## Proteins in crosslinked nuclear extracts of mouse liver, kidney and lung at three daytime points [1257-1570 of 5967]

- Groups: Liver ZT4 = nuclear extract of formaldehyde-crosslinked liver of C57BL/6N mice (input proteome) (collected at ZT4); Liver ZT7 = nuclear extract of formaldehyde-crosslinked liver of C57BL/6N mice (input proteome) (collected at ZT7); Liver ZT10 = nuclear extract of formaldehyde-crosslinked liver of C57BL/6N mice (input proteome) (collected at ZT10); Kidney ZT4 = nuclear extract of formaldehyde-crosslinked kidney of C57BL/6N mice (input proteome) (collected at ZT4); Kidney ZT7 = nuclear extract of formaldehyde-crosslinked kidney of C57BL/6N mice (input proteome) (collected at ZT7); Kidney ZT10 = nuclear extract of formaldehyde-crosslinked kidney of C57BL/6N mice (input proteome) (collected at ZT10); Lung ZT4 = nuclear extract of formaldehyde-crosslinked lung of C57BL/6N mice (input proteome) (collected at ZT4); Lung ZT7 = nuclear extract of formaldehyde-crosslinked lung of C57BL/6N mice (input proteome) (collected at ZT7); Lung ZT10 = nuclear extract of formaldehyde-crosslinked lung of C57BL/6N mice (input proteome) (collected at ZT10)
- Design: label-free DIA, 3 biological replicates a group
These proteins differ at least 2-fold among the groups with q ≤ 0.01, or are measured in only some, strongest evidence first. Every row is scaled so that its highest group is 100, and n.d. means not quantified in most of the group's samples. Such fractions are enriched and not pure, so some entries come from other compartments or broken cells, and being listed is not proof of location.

gene name,Liver ZT4,Liver ZT7,Liver ZT10,Kidney ZT4,Kidney ZT7,Kidney ZT10,Lung ZT4,Lung ZT7,Lung ZT10
Mdm1,11,15,n.d.,33,41,15,83,35,100
Rps3a,61,100,72,37,36,33,21,21,25
Add2,n.d.,11,n.d.,21,22,n.d.,83,100,76
Adgrl2,36,45,34,35,24,15,81,90,100
Arhgef16,14,15,17,73,77,100,39,32,29
Sec61b,100,80,65,29,19,15,18,16,15
Cpne1,26,16,32,14,12,30,80,85,100
Kras,16,13,13,34,25,32,84,100,66
Prkar2a,25,21,29,28,25,22,85,100,98
Gucy1a2,9,10,10,13,16,23,67,74,100
Fmo3,65,23,100,26,25,28,5,5,5
Klc1,12,19,11,17,21,16,100,87,85
Rps26,48,100,58,38,24,38,16,13,16
Cdh1,17,31,8,100,96,31,76,96,83
Ank2,20,18,8,65,66,100,29,16,30
Septin10,50,78,100,14,18,23,73,62,90
Tusc3,9,11,10,16,19,44,71,84,100
Bckdk,18,19,19,100,82,66,24,19,17
Ctnnd1,38,42,32,30,35,20,80,69,100
Clec11a,11,12,21,36,24,13,94,100,75
Cp,19,17,31,34,19,20,85,100,74
Tha1,49,41,42,100,99,63,21,20,16
Rpl22,100,80,61,39,32,28,15,14,15
Mrpl54,66,40,50,100,65,42,10,12,9
Tcf4,23,31,11,37,32,21,84,99,100
Slc25a4,4,7,36,45,74,100,75,62,83
Ppp3r1,13,16,7,33,25,13,100,97,70
Plscr1,17,22,19,11,10,28,66,100,98
Clu,18,22,13,58,46,10,76,92,100
Lama2,2,8,6,9,12,8,91,41,100
Pear1,22,18,17,38,22,12,91,100,93
Snx6,22,20,27,100,99,97,59,73,58
Reep6,45,36,100,5,6,5,5,7,n.d.
Fdxr,75,35,100,33,37,51,18,25,16
Myl12b,18,19,12,41,37,11,100,79,94
Mrps35,87,44,100,82,61,71,17,17,16
Agpat4,n.d.,n.d.,n.d.,n.d.,n.d.,6,93,96,100
Cgnl1,31,35,19,79,100,63,29,23,41
Tjp3,85,100,48,25,28,19,18,18,23
Ndufb7,41,8,34,100,58,64,21,18,13
Dmgdh,56,21,100,10,9,19,n.d.,n.d.,n.d.
Adissp,n.d.,14,16,100,72,79,76,83,76
Mrps16,59,41,57,100,65,72,17,15,15
Ccl21a,11,18,20,14,15,19,86,68,100
Myh3,100,27,68,9,17,n.d.,17,10,17
Bid,11,18,12,100,100,27,12,14,9
Ndufa10,36,12,46,51,52,100,23,28,17
Camk2g,17,26,22,35,32,33,92,79,100
Nqo2,68,20,100,14,11,23,21,53,16
Mtnd4,11,12,22,26,22,100,17,15,11
Mrps11,55,33,87,59,47,100,19,16,14
Pde3a,42,39,38,15,11,29,82,100,90
Uaca,24,23,17,75,95,60,79,71,100
Osbpl3,n.d.,n.d.,27,91,96,100,24,17,22
Hsd3b7,51,60,100,n.d.,5,5,3,3,3
Kdr,18,17,15,14,15,12,66,72,100
Ccdc68,n.d.,n.d.,n.d.,13,13,n.d.,70,63,100
H2-Q4,7,n.d.,n.d.,19,13,8,83,82,100
Lnpep,16,15,15,43,38,74,93,100,93
Idh2,45,27,37,90,100,94,29,29,21
Atp5mk,83,56,75,90,99,100,21,19,25
Rock2,17,16,19,13,22,25,74,67,100
Gpm6a,8,n.d.,n.d.,32,29,100,66,79,55
Tnxb,29,25,15,47,38,12,71,67,100
Erap1,55,35,56,16,20,23,79,100,52
Mrpl57,74,27,62,100,60,62,14,14,20
Msrb2,19,9,21,100,67,65,22,30,20
Ankrd44,21,20,16,15,25,31,100,90,99
Afg1l,27,32,27,64,53,100,19,22,15
Parp9,59,100,91,7,8,13,20,18,28
Trim14,76,89,100,n.d.,n.d.,n.d.,12,9,n.d.
Eci1,79,51,100,81,52,57,25,32,20
Misp,n.d.,n.d.,n.d.,86,56,100,13,13,13
Eci2,88,53,100,44,72,42,21,24,18
Me2,16,5,15,16,24,28,67,100,61
Ccs,74,63,100,56,52,33,14,25,15
Ugt1a6,67,100,99,16,9,17,11,20,15
Dennd2b,17,22,22,11,21,19,75,65,100
Tie1,22,n.d.,n.d.,25,16,14,75,87,100
Tbxas1,8,21,7,n.d.,n.d.,n.d.,55,100,87
Nolc1,100,100,39,55,56,9,12,11,20
Frmd8,22,23,18,48,44,41,93,100,92
Fgd5,26,14,10,14,20,18,90,83,100
Myl6b,7,7,12,99,100,30,55,18,19
Mdh2,43,17,69,95,74,100,42,63,36
Sptlc2,19,14,21,16,14,25,90,79,100
Grpel1,84,45,100,63,58,63,22,25,14
Itga2,n.d.,n.d.,n.d.,n.d.,9,7,62,100,75
Lipa,40,36,58,100,42,40,11,17,9
Srr,49,49,100,66,74,69,18,16,16
Ndufa6,35,11,35,100,48,70,17,17,11
Rdh13,61,27,55,78,94,100,24,25,18
Cyp4f13,48,68,100,5,6,28,7,9,8
Sod2,33,14,44,100,60,58,19,27,16
Ppp1r2,21,5,14,34,34,28,79,100,63
Hdgfl3,16,11,15,90,68,35,60,83,100
Sh3gl2,n.d.,n.d.,n.d.,100,88,54,14,12,14
Stab1,82,83,74,22,23,18,89,85,100
Mrps2,38,32,56,40,38,100,14,11,15
Ppa1,63,58,100,30,19,18,18,24,11
Ywhaq,12,11,22,42,49,35,81,100,62
Hyal2,n.d.,13,13,40,20,15,83,100,62
Cttnbp2nl,14,18,19,16,28,20,95,88,100
Mrpl13,74,36,70,100,64,66,19,16,19
Abi3bp,n.d.,n.d.,n.d.,17,7,n.d.,76,74,100
Dapk3,20,24,28,32,40,30,98,100,81
Asb13,73,75,85,95,100,87,14,16,n.d.
Dnajb4,32,30,25,30,22,18,86,90,100
Sepsecs,48,74,100,23,27,50,16,19,14
Nherf1,42,34,34,100,84,74,16,17,13
Ces3a,48,48,100,n.d.,n.d.,5,n.d.,n.d.,n.d.
Ces2e,55,57,100,18,15,37,10,11,n.d.
Prep,19,14,39,8,10,31,50,100,42
Il16,30,27,32,23,20,14,94,100,81
Ighg2c,15,n.d.,17,100,9,23,41,37,38
Ndufa9,26,15,41,53,36,100,13,19,16
Trim3,17,26,16,28,28,33,77,82,100
Dock6,14,15,12,18,16,27,62,60,100
Isg20,n.d.,9,n.d.,10,n.d.,18,85,100,84
Rpl23a,80,100,78,37,34,29,20,20,25
Aifm1,100,52,83,50,50,99,20,21,15
Tmem205,59,85,100,10,14,24,12,12,10
Pde4c,17,14,19,69,100,74,n.d.,n.d.,n.d.
Ndufa12,44,13,44,100,62,92,20,23,13
Slc25a42,47,100,64,55,71,82,9,9,9
Ndufaf7,37,24,37,100,76,72,24,28,18
Mrps15,75,42,100,76,60,81,17,23,21
Gna13,13,15,23,26,25,44,89,100,96
Aars2,99,68,100,53,67,93,20,20,19
Gng12,15,13,18,75,59,56,81,100,69
Golim4,100,49,71,25,14,13,62,62,48
Ndufs1,33,6,54,41,41,100,24,28,20
Psmb10,46,50,61,20,19,20,78,100,76
Stradb,50,75,82,25,36,100,13,15,8
Map2,n.d.,10,14,100,62,51,35,36,34
Npl,12,n.d.,14,88,97,100,19,25,15
Pafah2,23,23,58,25,35,100,10,9,4
Hsd17b4,68,72,100,31,53,55,12,11,10
Hopx,8,14,n.d.,9,n.d.,n.d.,96,100,88
Cab39,20,29,32,67,59,50,94,100,71
Coq6,78,48,100,66,53,74,22,16,11
Galc,18,23,n.d.,100,63,76,12,22,20
Mrps6,46,24,32,100,51,39,12,10,9
S100a13,33,65,26,16,18,8,89,100,96
Ppp1r12a,24,24,19,51,67,30,74,77,100
Mmp2,n.d.,n.d.,n.d.,n.d.,10,n.d.,90,97,100
Cdc42ep1,17,20,11,32,34,14,100,95,95
Oat,41,14,100,23,12,52,18,31,18
Cma1,n.d.,n.d.,8,100,24,51,40,24,42
Sdc4,7,14,9,100,64,27,9,13,6
Mpc1,55,33,44,50,48,100,13,13,14
Loxl1,n.d.,n.d.,8,14,11,12,51,56,100
Vegfa,12,6,15,44,42,14,78,72,100
Usp10,67,100,78,44,54,49,19,17,23
Rac2,26,18,21,15,12,13,100,96,60
Ywhab,16,16,23,38,36,34,64,100,52
Mrps34,70,39,50,100,71,56,14,15,15
Mrps33,61,24,53,100,46,57,15,12,13
Atp5pb,27,14,44,43,37,100,17,22,13
Tmem126a,100,33,63,74,61,67,12,17,15
Sirt3,89,56,100,95,89,76,4,7,n.d.
Psmb8,45,45,90,11,12,17,81,100,72
Gnpda1,6,6,18,37,38,100,14,15,10
Abca9,12,13,n.d.,32,54,64,73,81,100
Dnajc19,90,46,66,100,84,87,23,26,14
Glb1,23,17,29,60,47,100,18,18,17
Taok3,100,80,95,20,21,27,81,81,86
Plin4,n.d.,n.d.,6,68,43,31,100,50,56
Ppp1r12b,n.d.,n.d.,8,20,22,20,77,75,100
Rpl19,66,100,76,30,30,32,18,17,25
Aldh9a1,35,20,100,43,50,83,10,18,9
H2ac21,19,25,7,100,62,46,42,39,47
Mrpl19,67,33,62,100,67,66,20,19,13
Ces1d,54,27,64,27,13,25,53,100,50
Ndufb3,44,13,49,100,41,86,23,22,14
Abcb1a,25,29,25,11,14,47,100,99,99
Nop2,97,100,61,32,55,20,15,11,17
Gimap4,12,16,20,53,52,22,100,94,53
Ighm,24,10,17,100,41,17,57,40,33
Aldh3a2,100,64,100,22,31,23,18,18,21
Elmo1,11,11,17,10,13,21,85,72,100
Ivns1abp,22,22,30,62,60,100,20,14,15
Nfkb1,31,33,36,20,32,31,100,97,90
Hspa9,100,37,90,84,74,57,21,22,17
Synm,4,3,11,6,4,48,68,66,100
Tap1,32,61,59,n.d.,9,18,86,91,100
Hacd3,19,100,21,5,5,11,10,19,20
Mat2a,86,100,59,13,18,27,15,21,10
Atp1a1,7,7,14,37,52,100,26,27,24
Ndufs5,35,10,28,100,49,67,15,20,10
Exoc3l2,23,24,19,91,100,79,18,20,19
Mcc,31,37,27,26,17,n.d.,87,73,100
Atp23,26,19,11,100,58,77,n.d.,n.d.,9
Aqp1,11,27,20,28,25,100,92,98,72
Mtfr1,100,51,70,85,61,56,n.d.,13,n.d.
Mrpl16,44,42,68,67,47,100,10,8,12
Capzb,35,38,39,24,31,26,99,100,89
Pdha1,39,17,45,100,82,97,39,41,30
Plbd1,100,79,91,31,30,16,69,64,66
Mccc1,33,32,57,43,49,100,9,9,9
Sh3bgrl2,n.d.,n.d.,11,46,37,26,35,100,49
Ndufv1,34,11,53,54,47,100,23,24,19
Hsd17b13,73,98,100,n.d.,2,n.d.,n.d.,n.d.,45
Rps18,68,100,69,48,30,32,18,17,15
Habp4,81,100,64,56,69,27,14,18,20
Rgn,53,31,100,n.d.,9,n.d.,n.d.,n.d.,n.d.
Mrpl32,73,41,70,100,70,73,19,19,14
Esam,23,2,10,9,7,6,87,94,100
Ptpa,20,21,29,53,59,47,68,100,56
Akr1e2,62,52,94,55,43,100,16,24,13
Ndufc2,35,11,58,52,47,100,21,21,20
Pofut1,n.d.,17,20,19,18,19,56,100,37
Misp3,n.d.,n.d.,n.d.,29,31,14,87,83,100
Upp1,14,18,21,81,77,100,54,62,37
Itm2b,22,14,35,43,45,28,100,73,82
Adipoq,n.d.,n.d.,n.d.,17,11,14,75,100,78
Nostrin,33,34,42,n.d.,5,49,72,73,100
Timm13,100,36,57,63,53,29,13,14,10
Cndp2,24,17,30,79,100,63,46,86,37
Hook2,86,100,68,84,85,60,22,20,19
Gnb4,22,n.d.,14,12,21,21,80,100,84
Eva1a,84,100,74,74,49,37,11,n.d.,n.d.
Atp1b3,21,19,18,42,23,16,100,99,81
Nrp2,12,14,17,25,17,34,95,91,100
Uba2,11,15,27,33,37,33,82,100,66
Emc9,38,100,33,53,42,43,4,6,n.d.
Arhgap18,16,19,31,77,100,93,80,99,78
Rnf14,61,100,74,80,65,68,29,16,30
Sdhb,76,25,100,61,64,77,20,22,18
Sptan1,29,30,15,62,70,36,81,82,100
Abhd11,42,37,42,100,80,46,19,22,13
Tmem97,49,100,91,8,5,16,n.d.,8,n.d.
Rps6ka3,16,23,25,52,66,100,100,95,79
Acot7,15,14,29,9,n.d.,77,70,100,72
Aldoc,44,33,100,61,37,73,19,24,11
Ndufb1,32,9,30,100,62,53,19,18,14
Git2,21,28,21,25,29,27,85,80,100
Tmem176b,18,21,17,63,80,56,91,100,84
Ppp1r9b,22,25,16,89,78,38,90,84,100
Ptprk,11,34,22,100,99,71,23,35,34
Tamalin,n.d.,n.d.,n.d.,n.d.,10,n.d.,93,75,100
Plxna1,n.d.,n.d.,n.d.,12,11,13,97,100,100
Dcaf11,76,63,100,18,21,37,21,15,14
Mrpl3,63,40,74,83,56,100,17,19,20
Cmpk2,26,21,32,68,83,65,69,100,56
Sms,n.d.,n.d.,18,86,100,74,82,85,53
Plin2,100,88,80,19,10,12,43,59,39
Acadvl,90,49,100,50,43,93,21,22,17
Tom1l2,15,26,14,100,78,58,62,64,57
Wars2,28,23,32,100,79,74,21,27,21
Dld,38,24,53,53,59,100,24,23,17
Vav1,18,25,24,7,11,16,87,78,100
Peds1,n.d.,n.d.,n.d.,30,19,100,12,17,12
Gsta4,24,14,33,83,36,50,51,100,39
Rab35,12,24,33,33,32,84,81,99,100
Tprn,13,14,31,84,100,95,24,23,26
Arhgef7,22,25,22,39,52,43,91,91,100
Mrpl1,65,39,59,100,65,69,18,19,11
Mrrf,100,57,64,70,67,40,16,14,14
Dhx35,68,85,100,9,13,17,10,n.d.,n.d.
Mrpl24,62,41,55,100,60,66,18,24,20
Mid1ip1,46,48,51,18,15,9,97,100,65
Ccny,12,25,22,36,35,36,78,86,100
Prg2,29,33,27,8,10,18,54,42,100
Phb2,95,24,73,61,31,100,27,32,22
Shfl,96,100,73,21,19,12,29,28,29
Cyrib,17,17,20,23,25,20,75,100,57
Yes1,14,18,24,9,23,27,84,89,100
Chchd1,68,37,45,100,70,49,12,12,11
Arfgap2,88,100,91,33,28,26,25,26,26
Scly,60,54,100,48,56,51,21,36,15
Mgmt,89,58,100,28,26,15,15,16,23
Atp4a,61,24,100,70,64,73,17,23,11
Slc12a4,13,18,22,21,22,40,67,81,100
Podn,14,38,22,52,24,21,100,79,81
Atp5f1b,56,13,51,100,61,64,25,33,19
Trip4,69,100,71,31,37,30,26,20,19
Ssr4,61,100,50,25,12,12,13,15,12
Ephx1,69,65,100,14,10,23,59,62,52
Gnpnat1,74,54,100,39,23,32,21,28,13
Cfl1,18,15,17,30,23,19,74,100,49
Dnaja4,16,31,26,91,78,68,100,90,93
Ptprj,37,23,20,23,19,26,63,97,100
Dlst,54,37,45,100,82,66,24,22,18
Gfm2,69,57,100,56,84,95,17,16,16
Cspg4,n.d.,n.d.,n.d.,30,23,18,87,100,96
Cd200,n.d.,n.d.,n.d.,35,25,12,100,99,65
Pgam2,n.d.,n.d.,9,100,91,64,94,26,24
Mtg1,34,31,50,70,62,100,21,19,11
Dennd3,n.d.,8,8,13,16,30,76,75,100
Dmac2l,47,40,46,100,83,69,20,24,17
Mapk1,24,24,34,41,39,61,91,100,72
Ube2l6,35,32,39,29,33,9,83,100,55
Rps28,83,100,56,43,34,14,20,18,12
Serpinf2,21,18,26,63,40,18,94,100,78
Mcat,96,76,100,86,83,99,27,28,25
Ptk2,26,23,23,32,36,23,67,61,100
Mphosph10,64,100,26,37,50,10,13,7,16
Pbld2,59,45,100,12,12,8,n.d.,n.d.,n.d.
Hmgcs1,49,47,100,37,47,29,19,22,15
Mthfd1l,34,15,22,18,9,21,97,100,82
Myo5b,16,21,18,64,79,100,67,58,84
Zfp69,55,34,39,74,47,100,16,15,7
Tcf25,92,100,99,27,43,37,28,21,28
Mvp,24,22,49,16,20,40,80,80,100
Gbp2,22,23,41,13,25,27,97,100,75
Vkorc1,83,75,100,11,9,21,21,22,17
Pzp,26,22,41,26,16,19,58,100,49
Pex7,50,69,100,34,31,53,n.d.,9,n.d.
Mrpl43,75,40,51,100,66,50,17,15,15
Kgd4,16,11,12,100,60,25,15,17,14
Tmt1b,52,70,100,9,8,23,66,n.d.,62
Akr1b10,n.d.,n.d.,11,43,43,100,30,47,27
Mrps7,74,53,61,100,75,58,17,20,16